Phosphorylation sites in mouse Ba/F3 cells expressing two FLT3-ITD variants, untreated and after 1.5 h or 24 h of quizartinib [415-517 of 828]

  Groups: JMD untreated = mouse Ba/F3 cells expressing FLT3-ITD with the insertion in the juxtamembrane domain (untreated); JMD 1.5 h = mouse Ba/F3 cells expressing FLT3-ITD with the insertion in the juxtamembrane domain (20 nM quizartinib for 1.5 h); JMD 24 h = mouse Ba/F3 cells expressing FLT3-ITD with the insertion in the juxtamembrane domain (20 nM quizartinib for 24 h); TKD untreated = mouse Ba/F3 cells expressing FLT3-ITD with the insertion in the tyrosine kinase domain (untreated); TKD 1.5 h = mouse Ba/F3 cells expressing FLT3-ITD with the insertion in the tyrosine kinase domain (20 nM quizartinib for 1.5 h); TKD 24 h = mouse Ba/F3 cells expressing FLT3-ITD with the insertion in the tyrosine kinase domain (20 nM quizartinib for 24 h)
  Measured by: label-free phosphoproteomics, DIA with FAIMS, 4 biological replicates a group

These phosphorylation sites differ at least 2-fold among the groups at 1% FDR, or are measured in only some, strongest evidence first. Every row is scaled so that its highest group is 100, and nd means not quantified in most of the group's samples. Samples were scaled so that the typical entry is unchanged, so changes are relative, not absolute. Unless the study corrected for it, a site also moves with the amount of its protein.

  Nbeal2 T1855 [Q6ZQA0] | JMD untreated = 93, JMD 1.5 h = 63, JMD 24 h = 30, TKD untreated = 100, TKD 1.5 h = 70, TKD 24 h = 35
  Slc9a1 S707 [Q61165] | JMD untreated = 100, JMD 1.5 h = 36, JMD 24 h = 32, TKD untreated = 80, TKD 1.5 h = 33, TKD 24 h = 31
  Plec S1443 [Q9QXS1] | JMD untreated = 100, JMD 1.5 h = 100, JMD 24 h = 57, TKD untreated = 67, TKD 1.5 h = 60, TKD 24 h = 38
  Ranbp2 S1830 and/or S1831 [Q9ERU9] | JMD untreated = 67, JMD 1.5 h = 70, JMD 24 h = 28, TKD untreated = 79, TKD 1.5 h = 100, TKD 24 h = 37
  Mybbp1a S1280 [Q7TPV4] | JMD untreated = 100, JMD 1.5 h = 75, JMD 24 h = 31, TKD untreated = 42, TKD 1.5 h = 64, TKD 24 h = 28
  Baz2a S1383 [Q91YE5] | JMD untreated = 87, JMD 1.5 h = 100, JMD 24 h = 29, TKD untreated = 94, TKD 1.5 h = 69, TKD 24 h = 34
  Stxbp5 S693 [Q8K400] | JMD untreated = 87, JMD 1.5 h = 100, JMD 24 h = 43, TKD untreated = 62, TKD 1.5 h = 88, TKD 24 h = 31
  Znrf2 S18 [Q71FD5] | JMD untreated = 100, JMD 1.5 h = 85, JMD 24 h = 45, TKD untreated = 66, TKD 1.5 h = 60, TKD 24 h = 31
  Skap2 S5 [Q3UND0] | JMD untreated = 100, JMD 1.5 h = 33, JMD 24 h = nd, TKD untreated = 88, TKD 1.5 h = nd, TKD 24 h = nd
  Brwd1 S1689 [Q921C3] | JMD untreated = 100, JMD 1.5 h = 72, JMD 24 h = 29, TKD untreated = 48, TKD 1.5 h = 82, TKD 24 h = 48
  Ndrg3 S335 [Q9QYF9] | JMD untreated = 100, JMD 1.5 h = 28, JMD 24 h = 31, TKD untreated = 100, TKD 1.5 h = 95, TKD 24 h = 47
  Dpf2 T176 [Q61103] | JMD untreated = 92, JMD 1.5 h = 100, JMD 24 h = 36, TKD untreated = 72, TKD 1.5 h = 47, TKD 24 h = 28
  Znf106 T1036 [O88466] | JMD untreated = 100, JMD 1.5 h = 26, JMD 24 h = nd, TKD untreated = 77, TKD 1.5 h = nd, TKD 24 h = nd
  Trpv2 S743 [Q9WTR1] | JMD untreated = 50, JMD 1.5 h = 44, JMD 24 h = 100, TKD untreated = 48, TKD 1.5 h = 49, TKD 24 h = 87
  Bcl9 S104 [Q9D219] | JMD untreated = 100, JMD 1.5 h = 33, JMD 24 h = 41, TKD untreated = 90, TKD 1.5 h = 54, TKD 24 h = 49
  Hdlbp S31 [Q8VDJ3] | JMD untreated = 60, JMD 1.5 h = 100, JMD 24 h = 50, TKD untreated = 41, TKD 1.5 h = 80, TKD 24 h = 27
  Mindy1 S103 [Q76LS9] | JMD untreated = 100, JMD 1.5 h = 37, JMD 24 h = 37, TKD untreated = 76, TKD 1.5 h = 41, TKD 24 h = 32
  Aff3 S782 [P51827] | JMD untreated = 50, JMD 1.5 h = 100, JMD 24 h = 59, TKD untreated = 33, TKD 1.5 h = 65, TKD 24 h = 43
  L1cam S1197 [P11627] | JMD untreated = 38, JMD 1.5 h = 32, JMD 24 h = 100, TKD untreated = 35, TKD 1.5 h = nd, TKD 24 h = 93
  Jade1 S735 [Q6ZPI0] | JMD untreated = 70, JMD 1.5 h = 100, JMD 24 h = 34, TKD untreated = 47, TKD 1.5 h = 48, TKD 24 h = nd
  Fxr1 S643 [Q61584] | JMD untreated = 50, JMD 1.5 h = 100, JMD 24 h = 58, TKD untreated = 47, TKD 1.5 h = 69, TKD 24 h = 40
  Larp4b S739 [Q6A0A2] | JMD untreated = 85, JMD 1.5 h = 71, JMD 24 h = 32, TKD untreated = 100, TKD 1.5 h = 97, TKD 24 h = 42
  Cblb S525 [Q3TTA7] | JMD untreated = 33, JMD 1.5 h = 33, JMD 24 h = 65, TKD untreated = 54, TKD 1.5 h = 58, TKD 24 h = 100
  Mllt6 S233 [B1AR09] | JMD untreated = 55, JMD 1.5 h = 41, JMD 24 h = 60, TKD untreated = 100, TKD 1.5 h = 83, TKD 24 h = 84
  Oser1 S82 [Q9D722] | JMD untreated = 52, JMD 1.5 h = 60, JMD 24 h = 32, TKD untreated = 68, TKD 1.5 h = 100, TKD 24 h = 45
  Rplp2 S79 [P99027] | JMD untreated = 100, JMD 1.5 h = 71, JMD 24 h = 42, TKD untreated = 81, TKD 1.5 h = 67, TKD 24 h = 30
  Cenpf S827 [E9Q3P4] | JMD untreated = 73, JMD 1.5 h = 100, JMD 24 h = 29, TKD untreated = 57, TKD 1.5 h = 66, TKD 24 h = 35
  Cdkn1a S78 [P39689] | JMD untreated = 54, JMD 1.5 h = 100, JMD 24 h = 37, TKD untreated = 58, TKD 1.5 h = 89, TKD 24 h = 27
  Gins2 S182 [Q9D600] | JMD untreated = 35, JMD 1.5 h = 26, JMD 24 h = 70, TKD untreated = 48, TKD 1.5 h = 52, TKD 24 h = 100
  Arid4a S159 and/or S160 [F8VPQ2] | JMD untreated = 35, JMD 1.5 h = 30, JMD 24 h = 68, TKD untreated = 62, TKD 1.5 h = 78, TKD 24 h = 100
  Rcsd1 S116 [Q3UZA1] | JMD untreated = 100, JMD 1.5 h = 27, JMD 24 h = 30, TKD untreated = 81, TKD 1.5 h = 32, TKD 24 h = 32
  Nifk S304 [Q91VE6] | JMD untreated = 100, JMD 1.5 h = 72, JMD 24 h = 30, TKD untreated = 86, TKD 1.5 h = 88, TKD 24 h = 47
  Trpm7 T555 [Q923J1] | JMD untreated = 35, JMD 1.5 h = 66, JMD 24 h = 84, TKD untreated = 42, TKD 1.5 h = 71, TKD 24 h = 100
  Tpx2 S737 [A2APB8] | JMD untreated = 84, JMD 1.5 h = 100, JMD 24 h = 35, TKD untreated = 67, TKD 1.5 h = 75, TKD 24 h = 34
  Nop56 S554 [Q9D6Z1] | JMD untreated = 70, JMD 1.5 h = 100, JMD 24 h = 42, TKD untreated = 66, TKD 1.5 h = 62, TKD 24 h = 31
  Atp1a3/Atp1a2/Atp1a1/… S207 [Q6PIC6] | JMD untreated = 39, JMD 1.5 h = 64, JMD 24 h = 82, TKD untreated = 34, TKD 1.5 h = 58, TKD 24 h = 100
  Nup188 S1719 [Q6ZQH8] | JMD untreated = 100, JMD 1.5 h = 90, JMD 24 h = 42, TKD untreated = 84, TKD 1.5 h = 93, TKD 24 h = 33
  Alkbh5 S372 [Q3TSG4] | JMD untreated = 34, JMD 1.5 h = 42, JMD 24 h = 98, TKD untreated = 49, TKD 1.5 h = 67, TKD 24 h = 100
  Gse1 S857 [Q3U3C9] | JMD untreated = 35, JMD 1.5 h = 54, JMD 24 h = 56, TKD untreated = 55, TKD 1.5 h = 57, TKD 24 h = 100
  Svil S857 [Q8K4L3] | JMD untreated = 49, JMD 1.5 h = 100, JMD 24 h = 45, TKD untreated = 50, TKD 1.5 h = 93, TKD 24 h = 32
  Ncaph S189 [Q8C156] | JMD untreated = 31, JMD 1.5 h = 28, JMD 24 h = 47, TKD untreated = 60, TKD 1.5 h = 50, TKD 24 h = 100
  Map3k4 S1126 [O08648] | JMD untreated = 80, JMD 1.5 h = 100, JMD 24 h = 78, TKD untreated = 38, TKD 1.5 h = 66, TKD 24 h = 28
  H1-2/H1-6/H1-4/… S104 [P15864] | JMD untreated = 33, JMD 1.5 h = 33, JMD 24 h = 76, TKD untreated = 33, TKD 1.5 h = 41, TKD 24 h = 100
  Zc3h13 S1086 [E9Q784] | JMD untreated = 73, JMD 1.5 h = 56, JMD 24 h = 32, TKD untreated = 95, TKD 1.5 h = 100, TKD 24 h = 44
  Top2a T1245 [Q01320] | JMD untreated = 100, JMD 1.5 h = 90, JMD 24 h = 43, TKD untreated = 73, TKD 1.5 h = 88, TKD 24 h = 37
  Rad18 S99 [Q9QXK2] | JMD untreated = 78, JMD 1.5 h = 45, JMD 24 h = 27, TKD untreated = 100, TKD 1.5 h = 74, TKD 24 h = 35
  Nckipsd S254 [Q9ESJ4] | JMD untreated = 100, JMD 1.5 h = 86, JMD 24 h = 40, TKD untreated = 79, TKD 1.5 h = 45, TKD 24 h = 35
  Ube2o S836 [Q6ZPJ3] | JMD untreated = 84, JMD 1.5 h = 53, JMD 24 h = 35, TKD untreated = 100, TKD 1.5 h = 61, TKD 24 h = 37
  Mrtfa S606 [Q8K4J6] | JMD untreated = 100, JMD 1.5 h = 65, JMD 24 h = 32, TKD untreated = 81, TKD 1.5 h = 59, TKD 24 h = nd
  Itsn1 S335 [Q9Z0R4] | JMD untreated = 61, JMD 1.5 h = 100, JMD 24 h = 40, TKD untreated = 50, TKD 1.5 h = 64, TKD 24 h = 28
  Ei24 S330 [Q61070] | JMD untreated = 99, JMD 1.5 h = 100, JMD 24 h = 37, TKD untreated = 98, TKD 1.5 h = 99, TKD 24 h = 46
  Synrg S1067 [Q5SV85] | JMD untreated = 97, JMD 1.5 h = 36, JMD 24 h = 53, TKD untreated = 100, TKD 1.5 h = 53, TKD 24 h = 59
  Kdm5c S1353 [P41230] | JMD untreated = 100, JMD 1.5 h = 77, JMD 24 h = 38, TKD untreated = 81, TKD 1.5 h = 69, TKD 24 h = 47
  Wiz S1029 [O88286] | JMD untreated = 84, JMD 1.5 h = 100, JMD 24 h = 46, TKD untreated = 63, TKD 1.5 h = 62, TKD 24 h = 33
  Dck S11 [P43346] | JMD untreated = 87, JMD 1.5 h = 100, JMD 24 h = 38, TKD untreated = 73, TKD 1.5 h = 58, TKD 24 h = 43
  Ccnd3 S264 [P30282] | JMD untreated = 70, JMD 1.5 h = 100, JMD 24 h = 47, TKD untreated = 44, TKD 1.5 h = 56, TKD 24 h = 34
  Vgll4 S259 [Q80V24] | JMD untreated = 38, JMD 1.5 h = 45, JMD 24 h = 67, TKD untreated = 41, TKD 1.5 h = 64, TKD 24 h = 100
  Gatad2b S339 [Q8VHR5] | JMD untreated = 97, JMD 1.5 h = 27, JMD 24 h = 43, TKD untreated = 100, TKD 1.5 h = 49, TKD 24 h = 54
  Map3k1 S518 [P53349] | JMD untreated = 100, JMD 1.5 h = 55, JMD 24 h = 31, TKD untreated = 79, TKD 1.5 h = nd, TKD 24 h = nd
  Rsl1d1 T360 [Q8BVY0] | JMD untreated = 100, JMD 1.5 h = 95, JMD 24 h = 38, TKD untreated = 53, TKD 1.5 h = 53, TKD 24 h = 29
  Rreb1 S175 [Q3UH06] | JMD untreated = 62, JMD 1.5 h = 100, JMD 24 h = 32, TKD untreated = 62, TKD 1.5 h = 86, TKD 24 h = 33
  Ncoa4 S565 [Q5U4H9] | JMD untreated = 59, JMD 1.5 h = 28, JMD 24 h = 29, TKD untreated = 100, TKD 1.5 h = 52, TKD 24 h = nd
  Tra2a/Tra2b S259 [Q6PFR5] | JMD untreated = 70, JMD 1.5 h = 27, JMD 24 h = 57, TKD untreated = 68, TKD 1.5 h = 55, TKD 24 h = 100
  Rgcc S97 [Q9DBX1] | JMD untreated = 86, JMD 1.5 h = 66, JMD 24 h = 28, TKD untreated = 100, TKD 1.5 h = 78, TKD 24 h = nd
  Pno1 S5 [Q9CPS7] | JMD untreated = 65, JMD 1.5 h = 33, JMD 24 h = 50, TKD untreated = 72, TKD 1.5 h = 35, TKD 24 h = 100
  Ltb4r T320 [O88855] | JMD untreated = 48, JMD 1.5 h = 80, JMD 24 h = 100, TKD untreated = 35, TKD 1.5 h = 41, TKD 24 h = 49
  Mki67 S2333 [E9PVX6] | JMD untreated = 59, JMD 1.5 h = 100, JMD 24 h = 36, TKD untreated = 55, TKD 1.5 h = 65, TKD 24 h = 40
  Gtf3c4 S17 [Q8BMQ2] | JMD untreated = 54, JMD 1.5 h = 80, JMD 24 h = 100, TKD untreated = 39, TKD 1.5 h = 52, TKD 24 h = 82
  Mtfr1l S100 [Q9CWE0] | JMD untreated = 49, JMD 1.5 h = 50, JMD 24 h = 100, TKD untreated = 38, TKD 1.5 h = 50, TKD 24 h = 68
  Zfyve16 S884 [Q80U44] | JMD untreated = 100, JMD 1.5 h = 59, JMD 24 h = nd, TKD untreated = 78, TKD 1.5 h = 58, TKD 24 h = 32
  Mybbp1a S562 [Q7TPV4] | JMD untreated = 29, JMD 1.5 h = 53, JMD 24 h = 100, TKD untreated = 42, TKD 1.5 h = 43, TKD 24 h = 86
  Rbl1 S1036 [Q64701] | JMD untreated = 87, JMD 1.5 h = 100, JMD 24 h = 33, TKD untreated = 82, TKD 1.5 h = 77, TKD 24 h = 35
  Pola2 S152 [P33611] | JMD untreated = 93, JMD 1.5 h = 95, JMD 24 h = 32, TKD untreated = 94, TKD 1.5 h = 100, TKD 24 h = 32
  Ahctf1 S1928 [Q8CJF7] | JMD untreated = 85, JMD 1.5 h = nd, JMD 24 h = 30, TKD untreated = 100, TKD 1.5 h = 91, TKD 24 h = 30
  Atxn2 S741 [O70305] | JMD untreated = 99, JMD 1.5 h = 100, JMD 24 h = 52, TKD untreated = 87, TKD 1.5 h = 85, TKD 24 h = 42
  Atxn2l S499 [Q7TQH0] | JMD untreated = 99, JMD 1.5 h = 58, JMD 24 h = 40, TKD untreated = 100, TKD 1.5 h = 44, TKD 24 h = 33
  Dpf2 S142 [Q61103] | JMD untreated = 53, JMD 1.5 h = 35, JMD 24 h = 100, TKD untreated = 51, TKD 1.5 h = 37, TKD 24 h = 82
  Prrc2a S808 [Q7TSC1] | JMD untreated = 100, JMD 1.5 h = 74, JMD 24 h = 79, TKD untreated = 83, TKD 1.5 h = nd, TKD 24 h = 31
  Fkbp15 S1157 [Q6P9Q6] | JMD untreated = 79, JMD 1.5 h = 97, JMD 24 h = 36, TKD untreated = 100, TKD 1.5 h = 80, TKD 24 h = 38
  Runx1 S21 [Q03347] | JMD untreated = 35, JMD 1.5 h = 49, JMD 24 h = 67, TKD untreated = 50, TKD 1.5 h = 61, TKD 24 h = 100
  Ddx3y/Ddx3x/D1Pas1 S592 [Q62095] | JMD untreated = 80, JMD 1.5 h = 100, JMD 24 h = 52, TKD untreated = 55, TKD 1.5 h = 67, TKD 24 h = 38
  Slc4a7 S960 [Q8BTY2] | JMD untreated = 84, JMD 1.5 h = 100, JMD 24 h = 73, TKD untreated = 57, TKD 1.5 h = 58, TKD 24 h = 37
  Sipa1l1 S1544 [Q8C0T5] | JMD untreated = 100, JMD 1.5 h = 30, JMD 24 h = 40, TKD untreated = 95, TKD 1.5 h = 49, TKD 24 h = 41
  Ncapg S967 [E9PWG6] | JMD untreated = 51, JMD 1.5 h = 100, JMD 24 h = 43, TKD untreated = 61, TKD 1.5 h = 94, TKD 24 h = 33
  Frmd6 S544 [Q8C0V9] | JMD untreated = 47, JMD 1.5 h = 100, JMD 24 h = nd, TKD untreated = 31, TKD 1.5 h = 61, TKD 24 h = 37
  Aebp2 S199 [Q9Z248] | JMD untreated = 100, JMD 1.5 h = 82, JMD 24 h = 38, TKD untreated = 87, TKD 1.5 h = 72, TKD 24 h = 36
  Q8K2W9 S226 (Uncharacterized protein C14orf93 homolog) | JMD untreated = 36, JMD 1.5 h = 36, JMD 24 h = 100, TKD untreated = 43, TKD 1.5 h = 57, TKD 24 h = 88
  Stx7 T79 [O70439] | JMD untreated = 68, JMD 1.5 h = 73, JMD 24 h = 100, TKD untreated = 47, TKD 1.5 h = 35, TKD 24 h = 43
  Top2a T1350 [Q01320] | JMD untreated = 63, JMD 1.5 h = 100, JMD 24 h = 34, TKD untreated = 55, TKD 1.5 h = 60, TKD 24 h = 34
  Set S160 [Q9EQU5] | JMD untreated = 48, JMD 1.5 h = 71, JMD 24 h = 100, TKD untreated = 32, TKD 1.5 h = 45, TKD 24 h = 81
  Ei24 S326 [Q61070] | JMD untreated = 93, JMD 1.5 h = 92, JMD 24 h = 37, TKD untreated = 97, TKD 1.5 h = 100, TKD 24 h = 47
  Sh3pxd2a S1008 [O89032] | JMD untreated = 100, JMD 1.5 h = 72, JMD 24 h = 52, TKD untreated = 76, TKD 1.5 h = 44, TKD 24 h = 29
  Nelfe S51 [P19426] | JMD untreated = 100, JMD 1.5 h = 35, JMD 24 h = 73, TKD untreated = 93, TKD 1.5 h = 38, TKD 24 h = 50
  Arhgef2 S931 [Q60875] | JMD untreated = 100, JMD 1.5 h = 90, JMD 24 h = 48, TKD untreated = 87, TKD 1.5 h = 83, TKD 24 h = 29
  Ptpn12 S748 [P35831] | JMD untreated = 91, JMD 1.5 h = 87, JMD 24 h = 38, TKD untreated = 100, TKD 1.5 h = 86, TKD 24 h = 37
  Tbc1d15 S662 [Q9CXF4] | JMD untreated = 100, JMD 1.5 h = 65, JMD 24 h = 44, TKD untreated = 90, TKD 1.5 h = 71, TKD 24 h = 40
  Ptdss2 S12 [Q9Z1X2] | JMD untreated = 100, JMD 1.5 h = 99, JMD 24 h = 42, TKD untreated = 54, TKD 1.5 h = 65, TKD 24 h = 31
  Mki67 S2934 [E9PVX6] | JMD untreated = 54, JMD 1.5 h = 100, JMD 24 h = 41, TKD untreated = 43, TKD 1.5 h = 65, TKD 24 h = 36
  Dcaf10 S57 [A2AKB9] | JMD untreated = 56, JMD 1.5 h = 44, JMD 24 h = 32, TKD untreated = 100, TKD 1.5 h = 71, TKD 24 h = 63
  Atxn2l S597 [Q7TQH0] | JMD untreated = 100, JMD 1.5 h = 82, JMD 24 h = 46, TKD untreated = 91, TKD 1.5 h = 80, TKD 24 h = 42
  Map4k1 S419 [P70218] | JMD untreated = 100, JMD 1.5 h = 32, JMD 24 h = 84, TKD untreated = 93, TKD 1.5 h = 41, TKD 24 h = 61
  Atrx S2471 [Q61687] | JMD untreated = 100, JMD 1.5 h = 92, JMD 24 h = 38, TKD untreated = 89, TKD 1.5 h = 96, TKD 24 h = 48
  Atxn2 S702 [O70305] | JMD untreated = 100, JMD 1.5 h = 39, JMD 24 h = 98, TKD untreated = 100, TKD 1.5 h = 58, TKD 24 h = nd